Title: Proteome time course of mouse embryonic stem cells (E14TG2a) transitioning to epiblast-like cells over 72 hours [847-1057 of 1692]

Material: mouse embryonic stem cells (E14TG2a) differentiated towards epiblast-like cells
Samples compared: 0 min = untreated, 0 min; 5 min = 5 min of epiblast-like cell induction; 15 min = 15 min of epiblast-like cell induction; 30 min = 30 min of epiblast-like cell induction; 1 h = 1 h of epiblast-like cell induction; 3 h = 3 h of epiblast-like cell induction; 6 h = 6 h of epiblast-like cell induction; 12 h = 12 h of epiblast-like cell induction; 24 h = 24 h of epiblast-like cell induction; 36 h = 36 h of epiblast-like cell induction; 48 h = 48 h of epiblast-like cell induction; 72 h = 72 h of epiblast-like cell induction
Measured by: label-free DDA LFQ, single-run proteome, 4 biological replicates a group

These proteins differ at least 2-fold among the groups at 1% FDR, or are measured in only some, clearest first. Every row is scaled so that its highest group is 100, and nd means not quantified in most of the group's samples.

symbol	protein name	0 min	5 min	15 min	30 min	1 h	3 h	6 h	12 h	24 h	36 h	48 h	72 h
Commd4	COMM domain-containing protein 4	92	87	100	87	82	85	84	66	59	60	43	54
Spin1	Spindlin-1	61	60	63	59	53	55	63	74	100	88	69	47
Morf4l2	Mortality factor 4-like protein 2	34	35	38	38	43	44	49	55	71	100	49	46
Hormad1	HORMA domain-containing protein 1	24	26	15	18	16	15	22	27	42	100	25	nd
Fxyd6	FXYD domain-containing ion transport regulator 6	72	94	75	100	85	98	99	75	50	38	28	nd
Mdk	Midkine	72	9	nd	7	13	18	26	19	39	100	65	36
Wdr45	WD repeat domain phosphoinositide-interacting protein 4	23	35	23	28	34	53	100	60	36	23	27	20
Capn3	Calpain-3	nd	nd	nd	12	nd	nd	nd	nd	30	100	97	24
Dusp6	Dual specificity protein phosphatase 6	52	14	46	30	16	27	26	36	45	57	60	100
Sfn	14-3-3 protein sigma	48	47	43	49	50	64	100	98	80	64	48	50
Utp25	U3 small nucleolar RNA-associated protein 25 homolog	53	53	53	46	51	58	59	58	70	90	99	100
Egr1	Early growth response protein 1	nd	nd	12	20	100	18	nd	nd	nd	5	nd	nd
Fcho2	F-BAR domain only protein 2	81	80	78	90	91	100	93	69	66	52	47	40
Q3TEI4	Uncharacterized protein C15orf39 homolog	nd	nd	nd	nd	nd	24	34	28	38	76	75	100
Ndufaf7	Protein arginine methyltransferase NDUFAF7, mitochondrial	37	59	49	37	26	37	35	29	30	34	72	100
Dera	Deoxyribose-phosphate aldolase	85	84	83	99	100	88	87	80	81	66	54	41
Bhmt2	S-methylmethionine--homocysteine S-methyltransferase BHMT2	74	74	72	100	98	57	57	39	24	nd	nd	nd
Elmo1	Engulfment and cell motility protein 1	47	48	45	47	43	47	47	47	76	99	100	63
Gpt2	Alanine aminotransferase 2	55	56	55	44	41	51	46	38	33	31	66	100
Coro1a	Coronin-1A	nd	nd	30	nd	nd	nd	nd	nd	nd	13	30	100
Rnf138	E3 ubiquitin-protein ligase RNF138	43	39	47	34	36	44	67	78	91	100	44	26
Dab2ip	Disabled homolog 2-interacting protein	98	100	90	93	98	87	84	94	81	66	49	48
Zscan10	Zinc finger and SCAN domain-containing protein 10	52	47	46	53	52	45	49	61	67	100	92	68
Nlrp4c	NACHT, LRR and PYD domains-containing protein 4C	nd	20	26	nd	26	28	nd	24	41	83	100	42
Q5EBG8	Uncharacterized protein C1orf50 homolog	100	98	92	87	94	88	83	86	76	59	57	37
Slc25a1	Tricarboxylate transport protein, mitochondrial	77	92	100	91	86	87	87	76	63	49	52	62
Pals2	Protein PALS2	100	93	91	82	78	92	83	72	62	51	51	49
Tfdp2	Transcription factor Dp-2	26	24	29	14	26	22	19	36	72	100	51	41
Mapre2	Microtubule-associated protein RP/EB family member 2	44	41	45	55	51	46	44	51	67	92	90	100
Klhdc4	Kelch domain-containing protein 4	52	45	46	50	51	52	46	56	70	90	98	100
Med14	Mediator of RNA polymerase II transcription subunit 14	57	52	59	50	47	46	51	54	66	94	97	100
Naga	Alpha-N-acetylgalactosaminidase	98	100	93	90	77	74	79	58	32	nd	nd	28
Foxd3	Forkhead box protein D3	nd	nd	27	nd	nd	58	55	82	89	100	65	61
Pm20d1	N-fatty-acyl-amino acid synthase/hydrolase PM20D1	86	89	100	66	67	90	74	77	68	40	38	35
Edrf1	Erythroid differentiation-related factor 1	58	49	44	46	51	54	61	72	66	100	91	79
Tgm2	Protein-glutamine gamma-glutamyltransferase 2	74	100	66	70	86	75	69	50	25	nd	24	nd
Ska3	SKA complex subunit 3	51	51	46	59	57	54	56	69	94	100	93	74
Keap1	Kelch-like ECH-associated protein 1	76	100	68	98	96	65	78	58	46	45	31	41
Brwd1	Bromodomain and WD repeat-containing protein 1	96	91	100	66	65	75	100	82	72	44	23	18
Cacna1b	Voltage-dependent N-type calcium channel subunit alpha-1B	39	31	nd	17	26	25	26	37	32	53	100	91
Tfrc	Transferrin receptor protein 1	80	78	80	98	100	80	71	51	46	62	82	74
Tomm7	Mitochondrial import receptor subunit TOM7 homolog	26	26	18	20	33	38	34	56	68	100	96	62
Idi1	Isopentenyl-diphosphate Delta-isomerase 1	58	55	49	52	59	54	51	57	68	85	94	100
Carmil1	F-actin-uncapping protein LRRC16A	38	37	35	40	39	32	34	43	50	50	64	100
Slc7a1	High affinity cationic amino acid transporter 1	88	100	88	72	51	83	57	46	41	25	24	24
Git2	GIT ArfGAP 2	100	93	93	81	93	100	83	80	61	44	37	47
Znf687	Zinc finger protein 687	23	24	32	19	19	25	23	21	18	16	32	100
Coro1b	Coronin-1B	89	100	90	89	90	88	90	75	61	52	49	58
Dusp3	Dual specificity protein phosphatase 3	25	40	32	35	29	33	28	34	37	53	78	100
Nudt14	Uridine diphosphate glucose pyrophosphatase NUDT14	32	32	33	25	34	31	25	26	29	41	53	100
Galm	Galactose mutarotase	91	88	82	100	89	97	87	84	60	47	42	43
Nudt9	ADP-ribose pyrophosphatase, mitochondrial	50	44	46	50	52	50	48	50	61	95	100	65
Dhx32	Putative pre-mRNA-splicing factor ATP-dependent RNA helicase DHX32	96	100	100	90	93	93	81	69	59	57	50	63
Stk39	STE20/SPS1-related proline-alanine-rich protein kinase	nd	nd	nd	nd	nd	nd	nd	nd	nd	14	25	100
Gca	Grancalcin	92	90	94	100	99	82	78	64	46	44	47	41
Map3k4	Mitogen-activated protein kinase kinase kinase 4	45	42	44	39	45	44	44	49	56	53	69	100
Nptn	Neuroplastin	99	81	97	100	94	95	91	86	70	48	38	39
Etfdh	Electron transfer flavoprotein-ubiquinone oxidoreductase, mitochondrial	91	93	100	85	93	95	87	83	74	46	42	43
Usp37	Ubiquitin carboxyl-terminal hydrolase 37	88	76	74	88	96	74	85	100	82	66	44	27
Aldh5a1	Succinate-semialdehyde dehydrogenase, mitochondrial	96	100	96	87	79	92	82	78	62	37	36	84
Usp46	Ubiquitin carboxyl-terminal hydrolase 46	91	94	84	94	84	100	95	92	67	49	41	53
Npl	N-acetylneuraminate lyase	100	99	100	96	94	99	85	64	51	45	36	30
Gse1	Genetic suppressor element 1	55	54	51	45	48	50	47	75	83	100	99	95
Jam2	Junctional adhesion molecule B	79	88	84	93	81	100	75	46	23	nd	nd	nd
Spryd4	SPRY domain-containing protein 4	95	88	100	77	86	92	92	76	65	50	49	42
Vps26c	Vacuolar protein sorting-associated protein 26C	90	99	93	97	100	94	84	80	66	49	40	56
Nfxl1	Nuclear transcription factor, X-box binding-like 1	61	66	65	51	62	74	59	57	39	27	42	100
Phf10	PHD finger protein 10	42	49	40	41	37	39	45	39	41	36	52	100
Mcts2	Malignant T-cell-amplified sequence 2	44	52	33	41	42	47	47	34	58	75	100	97
Gnpat	Dihydroxyacetone phosphate acyltransferase	53	57	46	40	47	49	42	34	55	67	90	100
Sars1	Serine--tRNA ligase, cytoplasmic	70	70	69	56	57	73	68	60	52	45	62	100
Rap1gds1	Rap1 GTPase-GDP dissociation stimulator 1	42	44	37	44	43	42	38	33	40	47	58	100
Znf518b	Zinc finger protein 518B	36	48	31	40	42	34	38	66	100	80	57	52
Sapcd2	Suppressor APC domain-containing protein 2	36	38	34	44	49	38	45	46	49	42	44	100
Pkn1	Serine/threonine-protein kinase N1	98	96	94	86	89	100	91	84	67	56	42	48
As3mt	Arsenite methyltransferase	100	98	100	90	100	90	89	77	76	51	38	40
Mrrf	Ribosome-recycling factor, mitochondrial	37	26	30	23	23	28	25	25	36	58	53	100
Ncoa3	Nuclear receptor coactivator 3	66	65	62	65	61	63	78	100	83	73	52	44
Cyp51a1	Lanosterol 14-alpha demethylase	55	57	60	53	57	52	47	64	78	100	94	89
Hes1	Transcription factor HES-1	38	41	48	55	100	65	25	nd	nd	nd	nd	nd
Pls3	Plastin-3	50	46	43	44	44	48	42	39	47	57	61	100
Hspa13	Heat shock 70 kDa protein 13	78	79	86	95	83	91	100	99	54	47	35	47
Zfp640		57	65	65	49	71	49	75	74	70	100	63	18
Nqo1	NAD(P)H dehydrogenase [quinone] 1	92	92	92	94	91	90	84	79	86	100	89	44
Agpat4	1-acyl-sn-glycerol-3-phosphate acyltransferase delta	nd	nd	nd	nd	nd	nd	nd	17	36	28	51	100
Arl15	ADP-ribosylation factor-like protein 15	87	97	82	72	64	100	84	65	57	36	27	55
Commd3	COMM domain-containing protein 3	95	100	81	84	96	89	88	88	84	59	49	44
Sh3bgrl	Adapter Sh3bgrl	38	36	38	37	40	37	41	39	40	43	59	100
Yap1	Transcriptional coactivator YAP1	47	44	47	50	42	46	52	66	73	100	93	82
Limch1	LIM and calponin homology domains-containing protein 1	nd	nd	nd	83	100	nd	31	27	11	nd	nd	nd
Fermt2	Fermitin family homolog 2	67	66	65	76	69	77	84	100	86	70	62	43
Hist2h2aa1/H2ac20	Histone H2A type 2-A	nd	nd	nd	80	100	nd	nd	nd	nd	nd	nd	8
Mcl1	Induced myeloid leukemia cell differentiation protein Mcl-1 homolog	44	53	55	55	65	86	69	69	92	100	69	57
Pdk1	[Pyruvate dehydrogenase (acetyl-transferring)] kinase isozyme 1, mitochondrial	38	37	42	36	36	35	43	65	95	96	100	77
Gcdh	Glutaryl-CoA dehydrogenase, mitochondrial	100	92	92	86	85	83	85	83	85	62	54	44
Cyb5r1	NADH-cytochrome b5 reductase 1	100	94	100	89	86	91	89	81	68	57	45	43
Tia1	Cytotoxic granule associated RNA binding protein TIA1	34	39	44	48	31	38	36	25	42	64	73	100
Echs1	Enoyl-CoA hydratase, mitochondrial	92	90	100	93	93	90	78	77	60	50	62	78
Dnajb6	DnaJ homolog subfamily B member 6	62	64	61	69	67	66	69	78	92	100	73	49
Fbxl19	F-box/LRR-repeat protein 19	54	50	58	55	48	54	49	50	52	79	100	88
Nudt1	Oxidized purine nucleoside triphosphate hydrolase	38	nd	51	33	34	39	38	60	77	100	71	93
Cpne1	Copine-1	94	93	100	94	94	89	84	64	68	50	47	70
Ska1	SKA complex subunit 1	44	42	49	59	49	53	54	67	92	100	91	76
Ehd1	EH domain-containing protein 1	67	71	65	79	73	68	78	96	100	76	66	46
Gpa33	Cell surface A33 antigen	92	100	100	83	73	84	77	71	85	60	45	14
Foxm1	Forkhead box protein M1	42	nd	32	nd	37	52	100	46	36	31	19	30
Dhps	Deoxyhypusine synthase	45	40	40	45	43	46	38	46	56	79	89	100
Ksr1	Kinase suppressor of Ras 1	74	81	73	84	83	71	61	87	100	21	24	76
Kctd3	BTB/POZ domain-containing protein KCTD3	27	23	29	33	22	30	21	31	59	100	67	58
Ocrl	Inositol polyphosphate 5-phosphatase OCRL	97	100	91	69	67	83	70	60	48	33	37	46
Syce1	Synaptonemal complex central element protein 1	90	78	77	87	82	88	77	81	91	100	82	31
Rbms2	RNA-binding motif, single-stranded-interacting protein 2	41	42	50	44	45	36	43	48	75	100	86	59
Tfcp2	Alpha-globin transcription factor CP2	91	84	96	97	94	100	92	74	57	44	33	43
Nars1	Asparagine--tRNA ligase, cytoplasmic	66	65	67	58	58	69	60	57	50	46	62	100
Plbd2	Putative phospholipase B-like 2	86	91	97	100	97	84	73	58	49	52	53	63
Tbk1	Serine/threonine-protein kinase TBK1	29	33	26	35	40	39	31	47	60	90	81	100
Mpv17	Mitochondrial inner membrane protein Mpv17	73	100	77	64	59	80	73	68	48	37	33	41
Ube2c	Ubiquitin-conjugating enzyme E2 C	43	42	42	57	57	52	62	69	86	100	56	38
Ndufv3	NADH:ubiquinone oxidoreductase core subunit V3	95	85	93	91	100	91	82	83	70	51	47	51
Arc	Activity-regulated cytoskeleton-associated protein	9	44	nd	nd	16	100	26	nd	21	24	nd	nd
Fastkd5	FAST kinase domain-containing protein 5, mitochondrial	43	37	34	31	25	31	41	43	64	100	92	52
Gdf3	Growth/differentiation factor 3	50	45	52	51	56	53	70	92	83	100	52	32
Wdtc1	WD and tetratricopeptide repeats protein 1	86	89	79	100	98	88	94	99	100	84	75	46
Cul4a	Cullin-4A	48	49	50	49	52	47	44	48	45	51	64	100
Lrch4	Leucine-rich repeat and calponin homology domain-containing protein 4	80	80	84	87	81	80	88	85	100	80	70	42
Npc2	NPC intracellular cholesterol transporter 2	87	69	100	55	71	82	89	32	17	25	14	9
Cecr2	Chromatin remodeling regulator CECR2	43	50	47	43	36	49	51	48	66	82	100	82
Npepl1	Probable aminopeptidase NPEPL1	94	100	99	86	76	91	92	84	65	35	43	86
Ckm	Creatine kinase M-type	83	91	84	100	62	89	81	47	35	20	nd	nd
Wdr73	Integrator complex assembly factor WDR73	38	30	29	35	35	39	35	36	44	90	99	100
Mical1	[F-actin]-monooxygenase MICAL1	69	70	67	80	76	68	70	75	100	66	53	43
Prkar2a	cAMP-dependent protein kinase type II-alpha regulatory subunit	81	92	95	96	100	94	85	73	72	49	50	57
Nfrkb	Nuclear factor related to kappa-B-binding protein	55	51	58	50	48	50	56	64	74	100	69	45
Cbr3	Carbonyl reductase [NADPH] 3	65	68	63	72	68	62	65	50	49	85	100	82
Lrr1	Leucine-rich repeat protein 1	83	74	72	100	90	94	77	77	55	58	38	28
Dtl	Denticleless protein homolog	27	31	37	41	40	38	43	52	64	100	52	44
Neu1	Sialidase-1	90	84	100	58	64	84	63	49	32	64	28	41
Cdc45	Cell division control protein 45 homolog	81	84	76	100	100	76	87	78	77	68	43	40
Aasdhppt	L-aminoadipate-semialdehyde dehydrogenase-phosphopantetheinyl transferase	45	55	48	44	49	55	56	55	74	100	100	94
Six4	Homeobox protein SIX4	37	47	36	47	36	48	48	48	73	100	95	58
Tle5	TLE family member 5	90	90	94	94	94	88	100	82	83	57	37	nd
Sntb2	Beta-2-syntrophin	100	95	88	87	91	83	77	73	69	49	46	43
Hmgn5	High mobility group nucleosome-binding domain-containing protein 5	100	95	93	83	84	91	91	85	66	44	44	73
Ldlr	Low-density lipoprotein receptor	38	36	35	34	43	56	87	100	89	94	79	58
Pdpk1	3-phosphoinositide-dependent protein kinase 1	87	82	80	95	92	90	100	78	56	48	42	52
Ipo13	Importin-13	37	40	35	56	37	27	36	46	58	99	100	71
Slc39a4	Zinc transporter ZIP4	39	49	34	26	28	33	31	29	54	68	100	58
Riok2	Serine/threonine-protein kinase RIO2	47	38	42	50	51	52	57	75	72	100	84	76
Rab3ip	Rab-3A-interacting protein	33	43	43	28	38	33	37	43	46	51	85	100
Prmt9	Protein arginine N-methyltransferase 9	28	37	33	48	44	35	41	66	100	88	71	74
Lasp1	LIM and SH3 domain protein 1	86	86	80	89	88	88	94	100	84	68	57	46
Pex1	Peroxisomal ATPase PEX1	98	88	99	96	80	91	100	80	80	63	47	43
Pc	Pyruvate carboxylase, mitochondrial	88	89	89	82	81	82	79	88	100	82	77	46
Iap	IgE-binding protein	24	36	39	41	47	58	100	69	30	nd	nd	63
N4bp3	NEDD4-binding protein 3	68	46	41	37	40	78	100	83	44	25	nd	23
Diaph2	Protein diaphanous homolog 2	97	100	96	82	81	85	94	73	61	54	39	55
Calcoco1	Calcium-binding and coiled-coil domain-containing protein 1	15	16	22	18	25	23	29	46	63	100	67	70
Ifitm2	Interferon-induced transmembrane protein 2	100	81	92	89	81	89	81	97	80	52	43	35
Reep5	Receptor expression-enhancing protein 5	60	79	67	57	59	61	60	47	42	37	58	100
Pcca	Propionyl-CoA carboxylase alpha chain, mitochondrial	91	94	100	79	77	92	89	76	66	48	48	75
Dmrt1	Doublesex- and mab-3-related transcription factor 1	80	99	90	91	100	79	62	51	27	45	46	51
Ntpcr	Cancer-related nucleoside-triphosphatase homolog	43	32	35	45	56	40	36	38	69	77	91	100
Ggt1	Glutathione hydrolase 1 proenzyme	68	69	70	72	76	75	55	40	29	nd	100	19
Fam111a	Serine protease FAM111A	27	31	33	30	24	29	30	40	94	72	100	44
Rbm38/Rbm24	RNA-binding protein 38	73	80	78	83	82	79	78	100	85	67	53	44
Ctnnal1	Alpha-catulin	34	27	27	24	30	35	64	100	71	55	38	49
Pcsk6	Proprotein convertase subtilisin/kexin type 6	44	27	nd	32	32	36	49	86	100	21	nd	nd
Sigmar1	Sigma non-opioid intracellular receptor 1	57	45	61	nd	43	45	33	46	53	60	86	100
Tubb3	Tubulin beta-3 chain	100	94	97	81	80	85	74	82	79	51	43	51
Epm2aip1	EPM2A-interacting protein 1	91	100	94	87	92	86	89	93	66	62	45	45
Pdlim1	PDZ and LIM domain protein 1	78	70	67	75	72	78	76	79	92	100	81	49
Pclaf	PCNA-associated factor	31	21	31	29	31	28	37	26	49	100	68	55
Ptprk	Receptor-type tyrosine-protein phosphatase kappa	36	38	28	34	34	28	38	35	100	51	39	40
Nefl	Neurofilament light polypeptide	45	48	59	70	66	83	100	89	70	58	38	36
Adat2	tRNA-specific adenosine deaminase 2	100	96	100	78	86	85	73	76	50	38	32	48
Atl2	Atlastin-2	55	54	47	52	52	53	63	67	85	84	89	100
Ecpas	Proteasome adapter and scaffold protein ECM29	59	57	55	65	61	53	56	56	51	49	55	100
Vamp7	Vesicle-associated membrane protein 7	37	46	41	35	42	44	44	46	48	48	65	100
Ncdn	Neurochondrin	55	54	51	63	49	49	54	63	63	100	100	84
Znf296	Zinc finger protein 296	67	70	74	68	49	90	87	100	76	29	nd	nd
Acad10	Acyl-CoA dehydrogenase family member 10	28	29	29	30	29	25	35	31	27	26	29	100
Ddhd2	Triacylglycerol hydrolase DDHD2	48	50	47	50	51	42	52	53	83	100	84	55
Bnip3	BCL2/adenovirus E1B 19 kDa protein-interacting protein 3	39	32	34	34	23	26	18	18	100	90	67	32
Gstp2	Glutathione S-transferase P 2	59	69	61	99	75	68	78	61	64	100	28	nd
Prepl	Prolyl endopeptidase-like	31	32	37	36	39	32	37	46	37	46	51	100
Gsk3a	Glycogen synthase kinase-3 alpha	55	54	44	59	59	53	59	75	87	90	100	91
Agpat2	1-acyl-sn-glycerol-3-phosphate acyltransferase beta	91	100	95	96	96	91	90	90	85	60	46	32
Tfdp1	Transcription factor Dp-1	38	29	31	31	29	29	30	39	61	100	89	66
Bex4	Protein BEX4	nd	24	30	nd	46	47	80	100	89	66	29	nd
Chm	Rab proteins geranylgeranyltransferase component A 1	83	86	82	88	100	92	82	75	64	49	40	40
Epdr1	Mammalian ependymin-related protein 1	55	20	22	23	45	17	34	13	20	70	38	100
Dock5	Dedicator of cytokinesis protein 5	65	72	68	61	64	70	70	100	77	77	46	35
Flcn	Folliculin	91	82	94	99	100	94	96	88	77	70	54	48
Sall1	Sal-like protein 1	49	54	46	47	48	48	46	64	77	100	95	71
Hsdl1	Inactive hydroxysteroid dehydrogenase-like protein 1	95	97	94	76	96	93	100	86	64	49	37	60
Mtcl1	Microtubule cross-linking factor 1	54	58	56	58	61	47	60	64	78	86	100	94
Sdcbp	Syntenin-1	51	45	45	53	29	56	90	78	87	100	81	100
Slc27a1	Long-chain fatty acid transport protein 1	74	66	89	77	67	100	70	64	55	32	37	74
Fsd1	Fibronectin type III and SPRY domain-containing protein 1	26	13	20	13	19	10	15	16	18	16	22	100
Znf148	Zinc finger protein 148	77	85	93	88	86	100	93	80	60	47	37	29
Otud6a	OTU domain-containing protein 6A	100	94	63	87	93	89	54	81	48	49	40	25
Glrx	Glutaredoxin-1	100	94	89	97	92	87	90	88	80	57	42	30
Mtcl3	Microtubule cross-linking factor 3	nd	nd	nd	nd	nd	nd	35	70	84	100	80	46
Niban2	Protein Niban 2	79	76	70	73	68	67	74	100	94	64	57	47
Tgif2	Homeobox protein TGIF2	47	34	34	41	30	28	35	65	63	100	72	49
Hsf2bp	Heat shock factor 2-binding protein	46	33	39	43	45	47	28	55	80	100	49	nd
Tnfaip8	Tumor necrosis factor alpha-induced protein 8	22	28	25	21	22	20	17	22	19	45	31	100
Slc12a9	Solute carrier family 12 member 9	55	59	53	50	35	45	45	52	59	55	100	95
Macrod1	ADP-ribose glycohydrolase MACROD1	88	90	100	85	81	85	85	72	73	nd	28	36
Nif3l1	NIF3-like protein 1	57	57	55	48	54	54	56	59	66	76	91	100
Nenf	Neudesin	nd	nd	nd	25	nd	nd	27	25	26	32	41	100